Proteome of liver, quadriceps muscle and hypothalamus from diet-induced obese male mice with Nestin-Cre inceptor knockout and controls (rows 1–127 of 4075)

Inceptor, the insulin inhibitory receptor, terminates insulin and IGF1 receptor signalling and is highly expressed in the hypothalamus. It was deleted in the nervous system by crossing floxed Iir mice with Nestin-Cre mice; Nestin-Cre acts in neural progenitors and so affects neurons and glia. Control mice carried Nestin-Cre without the floxed allele. After chronic high-fat, high-sucrose feeding, liver, quadriceps muscle and hypothalamus were taken from male mice for whole-tissue proteomics.

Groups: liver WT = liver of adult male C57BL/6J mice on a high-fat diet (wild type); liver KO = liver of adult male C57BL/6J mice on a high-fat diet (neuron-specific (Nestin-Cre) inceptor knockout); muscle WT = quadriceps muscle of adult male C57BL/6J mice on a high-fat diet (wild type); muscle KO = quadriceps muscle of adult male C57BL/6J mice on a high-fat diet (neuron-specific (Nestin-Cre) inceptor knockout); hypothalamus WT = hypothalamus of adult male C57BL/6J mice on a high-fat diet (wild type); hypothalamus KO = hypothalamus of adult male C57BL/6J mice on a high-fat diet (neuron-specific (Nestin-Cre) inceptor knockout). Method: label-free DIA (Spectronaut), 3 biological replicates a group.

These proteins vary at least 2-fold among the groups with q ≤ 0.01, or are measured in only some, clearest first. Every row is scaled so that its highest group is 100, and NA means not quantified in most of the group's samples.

{"Gene name": "Pvalb", "Protein name": "Parvalbumin alpha", "liver WT": "<1", "liver KO": "<1", "muscle WT": 86, "muscle KO": 100, "hypothalamus WT": "<1", "hypothalamus KO": "<1"}
{"Gene name": "Otc", "Protein name": "Ornithine transcarbamylase, mitochondrial", "liver WT": 100, "liver KO": 72, "muscle WT": "<1", "muscle KO": "NA", "hypothalamus WT": "NA", "hypothalamus KO": "NA"}
{"Gene name": "Atp2a1", "Protein name": "Sarcoplasmic/endoplasmic reticulum calcium ATPase 1", "liver WT": "<1", "liver KO": "<1", "muscle WT": 100, "muscle KO": 89, "hypothalamus WT": "<1", "hypothalamus KO": "<1"}
{"Gene name": "Ckm", "Protein name": "Creatine kinase M-type", "liver WT": "<1", "liver KO": "<1", "muscle WT": 97, "muscle KO": 100, "hypothalamus WT": "<1", "hypothalamus KO": "<1"}
{"Gene name": "Dcn", "Protein name": "Decorin", "liver WT": 2, "liver KO": 2, "muscle WT": 100, "muscle KO": 100, "hypothalamus WT": "<1", "hypothalamus KO": "<1"}
{"Gene name": "Pklr", "Protein name": "Isoform of P53657, Pyruvate kinase", "liver WT": 86, "liver KO": 100, "muscle WT": 1, "muscle KO": "<1", "hypothalamus WT": "<1", "hypothalamus KO": "<1"}
{"Gene name": "Gnmt", "Protein name": "Glycine N-methyltransferase", "liver WT": 89, "liver KO": 100, "muscle WT": 2, "muscle KO": "<1", "hypothalamus WT": "<1", "hypothalamus KO": "<1"}
{"Gene name": "Ehhadh", "Protein name": "Peroxisomal bifunctional enzyme", "liver WT": 67, "liver KO": 100, "muscle WT": 2, "muscle KO": 2, "hypothalamus WT": "<1", "hypothalamus KO": "<1"}
{"Gene name": "Aldoa", "Protein name": "Fructose-bisphosphate aldolase A", "liver WT": "<1", "liver KO": "<1", "muscle WT": 97, "muscle KO": 100, "hypothalamus WT": 5, "hypothalamus KO": 5}
{"Gene name": "Col1a2", "Protein name": "Collagen alpha-2(I) chain", "liver WT": 1, "liver KO": 1, "muscle WT": 96, "muscle KO": 100, "hypothalamus WT": "<1", "hypothalamus KO": "<1"}
{"Gene name": "Tnnt3", "Protein name": "Troponin T, fast skeletal muscle", "liver WT": "NA", "liver KO": "NA", "muscle WT": 100, "muscle KO": 96, "hypothalamus WT": "<1", "hypothalamus KO": "<1"}
{"Gene name": "Mb", "Protein name": "Myoglobin", "liver WT": "<1", "liver KO": "<1", "muscle WT": 100, "muscle KO": 100, "hypothalamus WT": "<1", "hypothalamus KO": "<1"}
{"Gene name": "Myh4", "Protein name": "Myosin-4", "liver WT": "<1", "liver KO": "<1", "muscle WT": 97, "muscle KO": 100, "hypothalamus WT": "<1", "hypothalamus KO": "<1"}
{"Gene name": "Bgn", "Protein name": "Biglycan", "liver WT": 8, "liver KO": 10, "muscle WT": 99, "muscle KO": 100, "hypothalamus WT": "<1", "hypothalamus KO": "<1"}
{"Gene name": "Pid1", "Protein name": "PTB-containing, cubilin and LRP1-interacting protein", "liver WT": 79, "liver KO": 94, "muscle WT": 100, "muscle KO": "<1", "hypothalamus WT": 18, "hypothalamus KO": 18}
{"Gene name": "Sult1a1", "Protein name": "Isoform of P52840, Sulfotransferase", "liver WT": 100, "liver KO": 92, "muscle WT": 1, "muscle KO": 1, "hypothalamus WT": "<1", "hypothalamus KO": "<1"}
{"Gene name": "Basp1", "Protein name": "Brain acid soluble protein 1", "liver WT": "<1", "liver KO": "<1", "muscle WT": "NA", "muscle KO": "NA", "hypothalamus WT": 100, "hypothalamus KO": 99}
{"Gene name": "Ca3", "Protein name": "Carbonic anhydrase 3", "liver WT": 55, "liver KO": 53, "muscle WT": 42, "muscle KO": 100, "hypothalamus WT": "<1", "hypothalamus KO": "<1"}
{"Gene name": "Myot", "Protein name": "Myotilin", "liver WT": "<1", "liver KO": "NA", "muscle WT": 90, "muscle KO": 100, "hypothalamus WT": "<1", "hypothalamus KO": "<1"}
{"Gene name": "Rtn2", "Protein name": "Reticulon-2", "liver WT": "NA", "liver KO": "NA", "muscle WT": 100, "muscle KO": 97, "hypothalamus WT": "<1", "hypothalamus KO": "<1"}
{"Gene name": "Pfn2", "Protein name": "Profilin-2", "liver WT": "<1", "liver KO": "<1", "muscle WT": 47, "muscle KO": 47, "hypothalamus WT": 100, "hypothalamus KO": 92}
{"Gene name": "Col1a1", "Protein name": "Collagen alpha-1(I) chain", "liver WT": 1, "liver KO": 1, "muscle WT": 100, "muscle KO": 85, "hypothalamus WT": "<1", "hypothalamus KO": "<1"}
{"Gene name": "Pfkm", "Protein name": "ATP-dependent 6-phosphofructokinase, muscle type", "liver WT": "<1", "liver KO": "<1", "muscle WT": 78, "muscle KO": 100, "hypothalamus WT": 9, "hypothalamus KO": 9}
{"Gene name": "Inmt", "Protein name": "Indolethylamine N-methyltransferase", "liver WT": 96, "liver KO": 100, "muscle WT": 4, "muscle KO": 3, "hypothalamus WT": "<1", "hypothalamus KO": "<1"}
{"Gene name": "Uox", "Protein name": "Uricase", "liver WT": 97, "liver KO": 100, "muscle WT": 1, "muscle KO": "<1", "hypothalamus WT": "<1", "hypothalamus KO": "<1"}
{"Gene name": "Eno3", "Protein name": "Beta-enolase", "liver WT": "<1", "liver KO": "<1", "muscle WT": 62, "muscle KO": 100, "hypothalamus WT": "<1", "hypothalamus KO": "<1"}
{"Gene name": "Stxbp1", "Protein name": "Syntaxin-binding protein 1", "liver WT": "<1", "liver KO": "<1", "muscle WT": "<1", "muscle KO": "<1", "hypothalamus WT": 95, "hypothalamus KO": 100}
{"Gene name": "Col6a3", "Protein name": "Collagen, type VI, alpha 3", "liver WT": 8, "liver KO": 8, "muscle WT": 85, "muscle KO": 100, "hypothalamus WT": "<1", "hypothalamus KO": "<1"}
{"Gene name": "Des", "Protein name": "Desmin", "liver WT": "<1", "liver KO": "<1", "muscle WT": 96, "muscle KO": 100, "hypothalamus WT": "<1", "hypothalamus KO": "<1"}
{"Gene name": "Tkfc", "Protein name": "Triokinase/FMN cyclase", "liver WT": 100, "liver KO": 100, "muscle WT": "<1", "muscle KO": "<1", "hypothalamus WT": "<1", "hypothalamus KO": "<1"}
{"Gene name": "Actn2", "Protein name": "Alpha-actinin-2", "liver WT": "<1", "liver KO": "<1", "muscle WT": 94, "muscle KO": 100, "hypothalamus WT": "<1", "hypothalamus KO": "<1"}
{"Gene name": "Tpm1", "Protein name": "Isoform of P58771, Tropomyosin alpha-1 chain", "liver WT": "<1", "liver KO": "<1", "muscle WT": 100, "muscle KO": 96, "hypothalamus WT": "<1", "hypothalamus KO": "<1"}
{"Gene name": "Cox6a2", "Protein name": "Cytochrome c oxidase subunit 6A2, mitochondrial", "liver WT": "NA", "liver KO": "NA", "muscle WT": 79, "muscle KO": 100, "hypothalamus WT": "<1", "hypothalamus KO": "<1"}
{"Gene name": "Tmod4", "Protein name": "Tropomodulin-4", "liver WT": "NA", "liver KO": "<1", "muscle WT": 100, "muscle KO": 95, "hypothalamus WT": "<1", "hypothalamus KO": "<1"}
{"Gene name": "Gsta3", "Protein name": "Glutathione S-transferase A3", "liver WT": 100, "liver KO": 90, "muscle WT": "<1", "muscle KO": "<1", "hypothalamus WT": "<1", "hypothalamus KO": "<1"}
{"Gene name": "Cers2", "Protein name": "Ceramide synthase 2", "liver WT": 35, "liver KO": 100, "muscle WT": "NA", "muscle KO": "<1", "hypothalamus WT": 6, "hypothalamus KO": 4}
{"Gene name": "Tpm2", "Protein name": "Tropomyosin beta chain", "liver WT": "<1", "liver KO": "<1", "muscle WT": 88, "muscle KO": 100, "hypothalamus WT": "<1", "hypothalamus KO": "<1"}
{"Gene name": "Plp1", "Protein name": "Myelin proteolipid protein", "liver WT": "NA", "liver KO": "NA", "muscle WT": "<1", "muscle KO": "<1", "hypothalamus WT": 100, "hypothalamus KO": 98}
{"Gene name": "Pkm", "Protein name": "Pyruvate kinase PKM", "liver WT": "<1", "liver KO": "<1", "muscle WT": 98, "muscle KO": 100, "hypothalamus WT": 19, "hypothalamus KO": 24}
{"Gene name": "Znf326", "Protein name": "DBIRD complex subunit ZNF326", "liver WT": 13, "liver KO": 38, "muscle WT": "<1", "muscle KO": "NA", "hypothalamus WT": 98, "hypothalamus KO": 100}
{"Gene name": "Fhl3", "Protein name": "Four and a half LIM domains protein 3", "liver WT": "<1", "liver KO": "<1", "muscle WT": 100, "muscle KO": 99, "hypothalamus WT": "<1", "hypothalamus KO": "<1"}
{"Gene name": "Ak1", "Protein name": "Adenylate kinase isoenzyme 1", "liver WT": "<1", "liver KO": "<1", "muscle WT": 100, "muscle KO": 84, "hypothalamus WT": 4, "hypothalamus KO": 4}
{"Gene name": "Pdlim5", "Protein name": "PDZ and LIM domain protein 5", "liver WT": 2, "liver KO": 2, "muscle WT": 100, "muscle KO": 99, "hypothalamus WT": "<1", "hypothalamus KO": "<1"}
{"Gene name": "Urad", "Protein name": "2-oxo-4-hydroxy-4-carboxy-5-ureidoimidazoline decarboxylase", "liver WT": 100, "liver KO": 57, "muscle WT": "<1", "muscle KO": "NA", "hypothalamus WT": "NA", "hypothalamus KO": "NA"}
{"Gene name": "Flnc", "Protein name": "Filamin-C", "liver WT": 4, "liver KO": 2, "muscle WT": 88, "muscle KO": 100, "hypothalamus WT": "<1", "hypothalamus KO": "<1"}
{"Gene name": "Col6a1", "Protein name": "Collagen alpha-1(VI) chain", "liver WT": 9, "liver KO": 9, "muscle WT": 83, "muscle KO": 100, "hypothalamus WT": "<1", "hypothalamus KO": "<1"}
{"Gene name": "Tubb2a", "Protein name": "Tubulin beta-2A chain", "liver WT": 3, "liver KO": 3, "muscle WT": "<1", "muscle KO": "<1", "hypothalamus WT": 100, "hypothalamus KO": 89}
{"Gene name": "Hsd11b1", "Protein name": "11-beta-hydroxysteroid dehydrogenase 1", "liver WT": 97, "liver KO": 100, "muscle WT": 1, "muscle KO": 1, "hypothalamus WT": "<1", "hypothalamus KO": "<1"}
{"Gene name": "Ckb", "Protein name": "Creatine kinase B-type", "liver WT": "<1", "liver KO": "<1", "muscle WT": 1, "muscle KO": 1, "hypothalamus WT": 100, "hypothalamus KO": 95}
{"Gene name": "Thy1", "Protein name": "Thy-1 membrane glycoprotein", "liver WT": "<1", "liver KO": "<1", "muscle WT": "<1", "muscle KO": "<1", "hypothalamus WT": 100, "hypothalamus KO": 91}
{"Gene name": "Cacna2d1", "Protein name": "Voltage-dependent calcium channel subunit alpha-2/delta-1", "liver WT": "<1", "liver KO": "<1", "muscle WT": 99, "muscle KO": 100, "hypothalamus WT": 31, "hypothalamus KO": 26}
{"Gene name": "Sardh", "Protein name": "Sarcosine dehydrogenase, mitochondrial", "liver WT": 100, "liver KO": 100, "muscle WT": "<1", "muscle KO": "<1", "hypothalamus WT": "<1", "hypothalamus KO": "<1"}
{"Gene name": "Prelp", "Protein name": "Prolargin", "liver WT": 7, "liver KO": 8, "muscle WT": 100, "muscle KO": 95, "hypothalamus WT": "<1", "hypothalamus KO": "<1"}
{"Gene name": "Ldb3", "Protein name": "LIM domain-binding protein 3", "liver WT": "NA", "liver KO": "NA", "muscle WT": 100, "muscle KO": 98, "hypothalamus WT": "<1", "hypothalamus KO": "<1"}
{"Gene name": "Sec14l2", "Protein name": "SEC14-like protein 2", "liver WT": 100, "liver KO": 96, "muscle WT": "<1", "muscle KO": "<1", "hypothalamus WT": 5, "hypothalamus KO": 6}
{"Gene name": "Cpt1b", "Protein name": "Carnitine O-palmitoyltransferase 1, muscle isoform", "liver WT": "<1", "liver KO": "<1", "muscle WT": 90, "muscle KO": 100, "hypothalamus WT": "<1", "hypothalamus KO": "<1"}
{"Gene name": "Crmp1", "Protein name": "Isoform of P97427, Amidohydro-rel domain-containing protein", "liver WT": "<1", "liver KO": "<1", "muscle WT": 2, "muscle KO": 2, "hypothalamus WT": 100, "hypothalamus KO": 89}
{"Gene name": "Carnmt1", "Protein name": "Carnosine N-methyltransferase", "liver WT": 2, "liver KO": 2, "muscle WT": 86, "muscle KO": 100, "hypothalamus WT": "<1", "hypothalamus KO": "<1"}
{"Gene name": "Myl1", "Protein name": "Myosin light chain 1/3, skeletal muscle isoform", "liver WT": "<1", "liver KO": "<1", "muscle WT": 77, "muscle KO": 100, "hypothalamus WT": "<1", "hypothalamus KO": "<1"}
{"Gene name": "Cacna1s", "Protein name": "Voltage-dependent L-type calcium channel subunit alpha-1S", "liver WT": "<1", "liver KO": "<1", "muscle WT": 86, "muscle KO": 100, "hypothalamus WT": "<1", "hypothalamus KO": "<1"}
{"Gene name": "Neb", "Protein name": "SH3 domain-containing protein", "liver WT": "<1", "liver KO": "<1", "muscle WT": 100, "muscle KO": 99, "hypothalamus WT": "<1", "hypothalamus KO": "<1"}
{"Gene name": "Sema4d", "Protein name": "Semaphorin-4D", "liver WT": "NA", "liver KO": "NA", "muscle WT": "<1", "muscle KO": "NA", "hypothalamus WT": 100, "hypothalamus KO": 88}
{"Gene name": "Dpysl2", "Protein name": "Dihydropyrimidinase-related protein 2", "liver WT": "<1", "liver KO": "<1", "muscle WT": 1, "muscle KO": 1, "hypothalamus WT": 100, "hypothalamus KO": 96}
{"Gene name": "Ampd2", "Protein name": "AMP deaminase 2", "liver WT": "<1", "liver KO": "<1", "muscle WT": 100, "muscle KO": 66, "hypothalamus WT": 1, "hypothalamus KO": 1}
{"Gene name": "Actc1", "Protein name": "Actin, alpha cardiac muscle 1", "liver WT": 1, "liver KO": 1, "muscle WT": 82, "muscle KO": 100, "hypothalamus WT": 4, "hypothalamus KO": 4}
{"Gene name": "Synm", "Protein name": "Synemin", "liver WT": "<1", "liver KO": "<1", "muscle WT": 99, "muscle KO": 100, "hypothalamus WT": 2, "hypothalamus KO": 2}
{"Gene name": "Epm2a", "Protein name": "Laforin", "liver WT": 7, "liver KO": 7, "muscle WT": 89, "muscle KO": 100, "hypothalamus WT": 1, "hypothalamus KO": "<1"}
{"Gene name": "Mgst1", "Protein name": "Microsomal glutathione S-transferase 1", "liver WT": 100, "liver KO": 85, "muscle WT": "<1", "muscle KO": "<1", "hypothalamus WT": "<1", "hypothalamus KO": "<1"}
{"Gene name": "Slc16a3", "Protein name": "Monocarboxylate transporter 4", "liver WT": "<1", "liver KO": "<1", "muscle WT": 98, "muscle KO": 100, "hypothalamus WT": "<1", "hypothalamus KO": "<1"}
{"Gene name": "Pacsin1", "Protein name": "Protein kinase C and casein kinase substrate in neurons protein 1", "liver WT": "<1", "liver KO": "<1", "muscle WT": "NA", "muscle KO": "<1", "hypothalamus WT": 100, "hypothalamus KO": 99}
{"Gene name": "Nsf", "Protein name": "Vesicle-fusing ATPase", "liver WT": 2, "liver KO": 1, "muscle WT": 3, "muscle KO": 3, "hypothalamus WT": 92, "hypothalamus KO": 100}
{"Gene name": "Art3", "Protein name": "Ecto-ADP-ribosyltransferase 3", "liver WT": "<1", "liver KO": "<1", "muscle WT": 86, "muscle KO": 100, "hypothalamus WT": "NA", "hypothalamus KO": "NA"}
{"Gene name": "Fmo5", "Protein name": "Flavin-containing monooxygenase 5", "liver WT": 100, "liver KO": 89, "muscle WT": "<1", "muscle KO": "<1", "hypothalamus WT": "<1", "hypothalamus KO": "<1"}
{"Gene name": "Hk2", "Protein name": "Hexokinase-2", "liver WT": "<1", "liver KO": "<1", "muscle WT": 100, "muscle KO": 100, "hypothalamus WT": 2, "hypothalamus KO": "<1"}
{"Gene name": "Pdlim7", "Protein name": "PDZ and LIM domain protein 7", "liver WT": "NA", "liver KO": "<1", "muscle WT": 78, "muscle KO": 100, "hypothalamus WT": "<1", "hypothalamus KO": "<1"}
{"Gene name": "Acyp2", "Protein name": "Acylphosphatase-2", "liver WT": "<1", "liver KO": "<1", "muscle WT": 100, "muscle KO": 92, "hypothalamus WT": 11, "hypothalamus KO": 11}
{"Gene name": "Pdp1", "Protein name": "[Pyruvate dehydrogenase [acetyl-transferring]]-phosphatase 1, mitochondrial", "liver WT": "<1", "liver KO": "<1", "muscle WT": 94, "muscle KO": 100, "hypothalamus WT": 9, "hypothalamus KO": 9}
{"Gene name": "Sord", "Protein name": "Sorbitol dehydrogenase", "liver WT": 91, "liver KO": 100, "muscle WT": 2, "muscle KO": 2, "hypothalamus WT": "<1", "hypothalamus KO": "<1"}
{"Gene name": "Acad11", "Protein name": "Acyl-CoA dehydrogenase family member 11", "liver WT": 98, "liver KO": 100, "muscle WT": 7, "muscle KO": 3, "hypothalamus WT": "<1", "hypothalamus KO": "<1"}
{"Gene name": "Ina", "Protein name": "Alpha-internexin", "liver WT": "NA", "liver KO": "<1", "muscle WT": "NA", "muscle KO": "NA", "hypothalamus WT": 100, "hypothalamus KO": 87}
{"Gene name": "Ephx2", "Protein name": "Bifunctional epoxide hydrolase 2", "liver WT": 92, "liver KO": 100, "muscle WT": 7, "muscle KO": 8, "hypothalamus WT": "<1", "hypothalamus KO": 1}
{"Gene name": "Cnp", "Protein name": "2',3'-cyclic-nucleotide 3'-phosphodiesterase", "liver WT": "<1", "liver KO": "<1", "muscle WT": 1, "muscle KO": 2, "hypothalamus WT": 100, "hypothalamus KO": 98}
{"Gene name": "Myh2", "Protein name": "Myosin-2", "liver WT": "<1", "liver KO": "<1", "muscle WT": 73, "muscle KO": 100, "hypothalamus WT": "<1", "hypothalamus KO": "<1"}
{"Gene name": "Mapt", "Protein name": "Isoform of P10637, Microtubule-associated protein", "liver WT": "<1", "liver KO": "<1", "muscle WT": 14, "muscle KO": 12, "hypothalamus WT": 100, "hypothalamus KO": 87}
{"Gene name": "Ryr2", "Protein name": "Ryanodine receptor 2", "liver WT": "NA", "liver KO": "NA", "muscle WT": 96, "muscle KO": 100, "hypothalamus WT": "<1", "hypothalamus KO": "<1"}
{"Gene name": "Dysf", "Protein name": "Dysferlin", "liver WT": 1, "liver KO": 2, "muscle WT": 100, "muscle KO": 87, "hypothalamus WT": "<1", "hypothalamus KO": "<1"}
{"Gene name": "Dnm1", "Protein name": "Dynamin-1", "liver WT": 2, "liver KO": 2, "muscle WT": 2, "muscle KO": 2, "hypothalamus WT": 88, "hypothalamus KO": 100}
{"Gene name": "Lum", "Protein name": "Lumican", "liver WT": 6, "liver KO": 6, "muscle WT": 100, "muscle KO": 88, "hypothalamus WT": "<1", "hypothalamus KO": "<1"}
{"Gene name": "Speg", "Protein name": "Isoform of Q62407, Striated muscle-specific serine/threonine-protein kinase", "liver WT": "NA", "liver KO": "NA", "muscle WT": 100, "muscle KO": 97, "hypothalamus WT": "<1", "hypothalamus KO": "<1"}
{"Gene name": "Bcat2", "Protein name": "Branched-chain-amino-acid aminotransferase, mitochondrial", "liver WT": "<1", "liver KO": "<1", "muscle WT": 100, "muscle KO": 85, "hypothalamus WT": 7, "hypothalamus KO": 8}
{"Gene name": "Slc12a2", "Protein name": "Isoform of P55012, Solute carrier family 12 member 2", "liver WT": 1, "liver KO": 1, "muscle WT": 31, "muscle KO": 32, "hypothalamus WT": 82, "hypothalamus KO": 100}
{"Gene name": "Aldh3a2", "Protein name": "Aldehyde dehydrogenase family 3 member A2", "liver WT": 88, "liver KO": 100, "muscle WT": 2, "muscle KO": 2, "hypothalamus WT": 3, "hypothalamus KO": 4}
{"Gene name": "Bin1", "Protein name": "Myc box-dependent-interacting protein 1", "liver WT": 1, "liver KO": 1, "muscle WT": 100, "muscle KO": 95, "hypothalamus WT": 56, "hypothalamus KO": 49}
{"Gene name": "Rbm25", "Protein name": "RNA-binding protein 25", "liver WT": 29, "liver KO": 55, "muscle WT": "<1", "muscle KO": "NA", "hypothalamus WT": 100, "hypothalamus KO": 97}
{"Gene name": "Phka1", "Protein name": "Phosphorylase b kinase regulatory subunit alpha, skeletal muscle isoform", "liver WT": 1, "liver KO": 1, "muscle WT": 93, "muscle KO": 100, "hypothalamus WT": 2, "hypothalamus KO": 1}
{"Gene name": "Fah", "Protein name": "Fumarylacetoacetase", "liver WT": 100, "liver KO": 98, "muscle WT": 4, "muscle KO": 1, "hypothalamus WT": 2, "hypothalamus KO": 2}
{"Gene name": "Tuba1c", "Protein name": "Tubulin alpha-1C chain", "liver WT": 6, "liver KO": 5, "muscle WT": 1, "muscle KO": "<1", "hypothalamus WT": 100, "hypothalamus KO": 91}
{"Gene name": "Cyp27a1", "Protein name": "Sterol 26-hydroxylase, mitochondrial", "liver WT": 100, "liver KO": 98, "muscle WT": 6, "muscle KO": 7, "hypothalamus WT": "<1", "hypothalamus KO": "<1"}
{"Gene name": "Marcks", "Protein name": "Myristoylated alanine-rich C-kinase substrate", "liver WT": 1, "liver KO": 1, "muscle WT": "<1", "muscle KO": "<1", "hypothalamus WT": 77, "hypothalamus KO": 100}
{"Gene name": "Gyg1", "Protein name": "Glycogenin-1", "liver WT": 1, "liver KO": 1, "muscle WT": 77, "muscle KO": 100, "hypothalamus WT": 1, "hypothalamus KO": 1}
{"Gene name": "Atp8a1", "Protein name": "Phospholipid-transporting ATPase IA", "liver WT": 2, "liver KO": 2, "muscle WT": 13, "muscle KO": 15, "hypothalamus WT": 100, "hypothalamus KO": 84}
{"Gene name": "Pm20d1", "Protein name": "N-fatty-acyl-amino acid synthase/hydrolase PM20D1", "liver WT": 72, "liver KO": 100, "muscle WT": 13, "muscle KO": 11, "hypothalamus WT": "<1", "hypothalamus KO": "<1"}
{"Gene name": "Lmcd1", "Protein name": "LIM and cysteine-rich domains protein 1", "liver WT": "<1", "liver KO": "<1", "muscle WT": 81, "muscle KO": 100, "hypothalamus WT": "<1", "hypothalamus KO": "<1"}
{"Gene name": "Cobl", "Protein name": "Protein cordon-bleu", "liver WT": 2, "liver KO": 3, "muscle WT": 100, "muscle KO": 93, "hypothalamus WT": 1, "hypothalamus KO": "<1"}
{"Gene name": "Adss1", "Protein name": "Adenylosuccinate synthetase isozyme 1", "liver WT": 2, "liver KO": 2, "muscle WT": 95, "muscle KO": 100, "hypothalamus WT": 4, "hypothalamus KO": 4}
{"Gene name": "Fasn", "Protein name": "Fatty acid synthase", "liver WT": 97, "liver KO": 100, "muscle WT": 2, "muscle KO": 1, "hypothalamus WT": 10, "hypothalamus KO": 11}
{"Gene name": "Dennd6b", "Protein name": "Protein DENND6B", "liver WT": "NA", "liver KO": "NA", "muscle WT": "<1", "muscle KO": "NA", "hypothalamus WT": 100, "hypothalamus KO": 96}
{"Gene name": "Pter", "Protein name": "N-acetyltaurine hydrolase", "liver WT": 100, "liver KO": 72, "muscle WT": 28, "muscle KO": 28, "hypothalamus WT": 1, "hypothalamus KO": "<1"}
{"Gene name": "Ass1", "Protein name": "Argininosuccinate synthase", "liver WT": 96, "liver KO": 100, "muscle WT": "<1", "muscle KO": 2, "hypothalamus WT": 7, "hypothalamus KO": 6}
{"Gene name": "Ampd1", "Protein name": "AMP deaminase 1", "liver WT": 2, "liver KO": "<1", "muscle WT": 84, "muscle KO": 100, "hypothalamus WT": "<1", "hypothalamus KO": 1}
{"Gene name": "Fitm1", "Protein name": "Fat storage-inducing transmembrane protein 1", "liver WT": "NA", "liver KO": "<1", "muscle WT": 67, "muscle KO": 100, "hypothalamus WT": "NA", "hypothalamus KO": "NA"}
{"Gene name": "Atp1b2", "Protein name": "Sodium/potassium-transporting ATPase subunit beta-2", "liver WT": "<1", "liver KO": "<1", "muscle WT": 31, "muscle KO": 40, "hypothalamus WT": 100, "hypothalamus KO": 99}
{"Gene name": "Cat", "Protein name": "Catalase", "liver WT": 96, "liver KO": 100, "muscle WT": 3, "muscle KO": 2, "hypothalamus WT": 2, "hypothalamus KO": 2}
{"Gene name": "Scp2", "Protein name": "Sterol carrier protein 2", "liver WT": 100, "liver KO": 84, "muscle WT": 1, "muscle KO": 1, "hypothalamus WT": 2, "hypothalamus KO": 2}
{"Gene name": "Gstt1", "Protein name": "Glutathione S-transferase theta-1", "liver WT": 100, "liver KO": 99, "muscle WT": 3, "muscle KO": 3, "hypothalamus WT": 2, "hypothalamus KO": 2}
{"Gene name": "Cavin1", "Protein name": "Caveolae-associated protein 1", "liver WT": 2, "liver KO": 2, "muscle WT": 89, "muscle KO": 100, "hypothalamus WT": 6, "hypothalamus KO": 7}
{"Gene name": "Akr1b1", "Protein name": "Aldo-keto reductase family 1 member B1", "liver WT": 2, "liver KO": 2, "muscle WT": 82, "muscle KO": 100, "hypothalamus WT": 15, "hypothalamus KO": 16}
{"Gene name": "Acsf2", "Protein name": "Medium-chain acyl-CoA ligase ACSF2, mitochondrial", "liver WT": 96, "liver KO": 100, "muscle WT": 3, "muscle KO": 1, "hypothalamus WT": 8, "hypothalamus KO": 7}
{"Gene name": "Bag3", "Protein name": "BAG family molecular chaperone regulator 3", "liver WT": 12, "liver KO": 12, "muscle WT": 95, "muscle KO": 100, "hypothalamus WT": 2, "hypothalamus KO": 2}
{"Gene name": "Snca", "Protein name": "Alpha-synuclein", "liver WT": "<1", "liver KO": "<1", "muscle WT": "NA", "muscle KO": "NA", "hypothalamus WT": 100, "hypothalamus KO": 91}
{"Gene name": "Stmn1", "Protein name": "Stathmin", "liver WT": "<1", "liver KO": "<1", "muscle WT": "NA", "muscle KO": "<1", "hypothalamus WT": 88, "hypothalamus KO": 100}
{"Gene name": "Tmbim6", "Protein name": "Bax inhibitor 1", "liver WT": 65, "liver KO": 100, "muscle WT": 17, "muscle KO": 16, "hypothalamus WT": "<1", "hypothalamus KO": "<1"}
{"Gene name": "Hspb1", "Protein name": "Heat shock protein beta-1", "liver WT": 1, "liver KO": 2, "muscle WT": 91, "muscle KO": 100, "hypothalamus WT": 3, "hypothalamus KO": 3}
{"Gene name": "Ldhb", "Protein name": "L-lactate dehydrogenase B chain", "liver WT": "<1", "liver KO": "<1", "muscle WT": 12, "muscle KO": 10, "hypothalamus WT": 93, "hypothalamus KO": 100}
{"Gene name": "Plin4", "Protein name": "Isoform of O88492, Perilipin-4", "liver WT": "<1", "liver KO": 2, "muscle WT": 100, "muscle KO": 99, "hypothalamus WT": 2, "hypothalamus KO": 2}
{"Gene name": "Actbl2", "Protein name": "Beta-actin-like protein 2", "liver WT": "<1", "liver KO": "<1", "muscle WT": 60, "muscle KO": 100, "hypothalamus WT": "<1", "hypothalamus KO": "<1"}
{"Gene name": "Acox1", "Protein name": "Peroxisomal acyl-coenzyme A oxidase 1", "liver WT": 85, "liver KO": 100, "muscle WT": 3, "muscle KO": 2, "hypothalamus WT": 2, "hypothalamus KO": 2}

Each tissue carries its own signature. Liver shows urea-cycle and hepatic enzymes such as ornithine transcarbamylase, Gnmt, liver pyruvate kinase and uricase. Muscle shows contractile proteins alongside extracellular-matrix components (decorin, biglycan, type I and VI collagens), and hypothalamus is marked by neuronal proteins such as Basp1 and syntaxin-binding protein 1.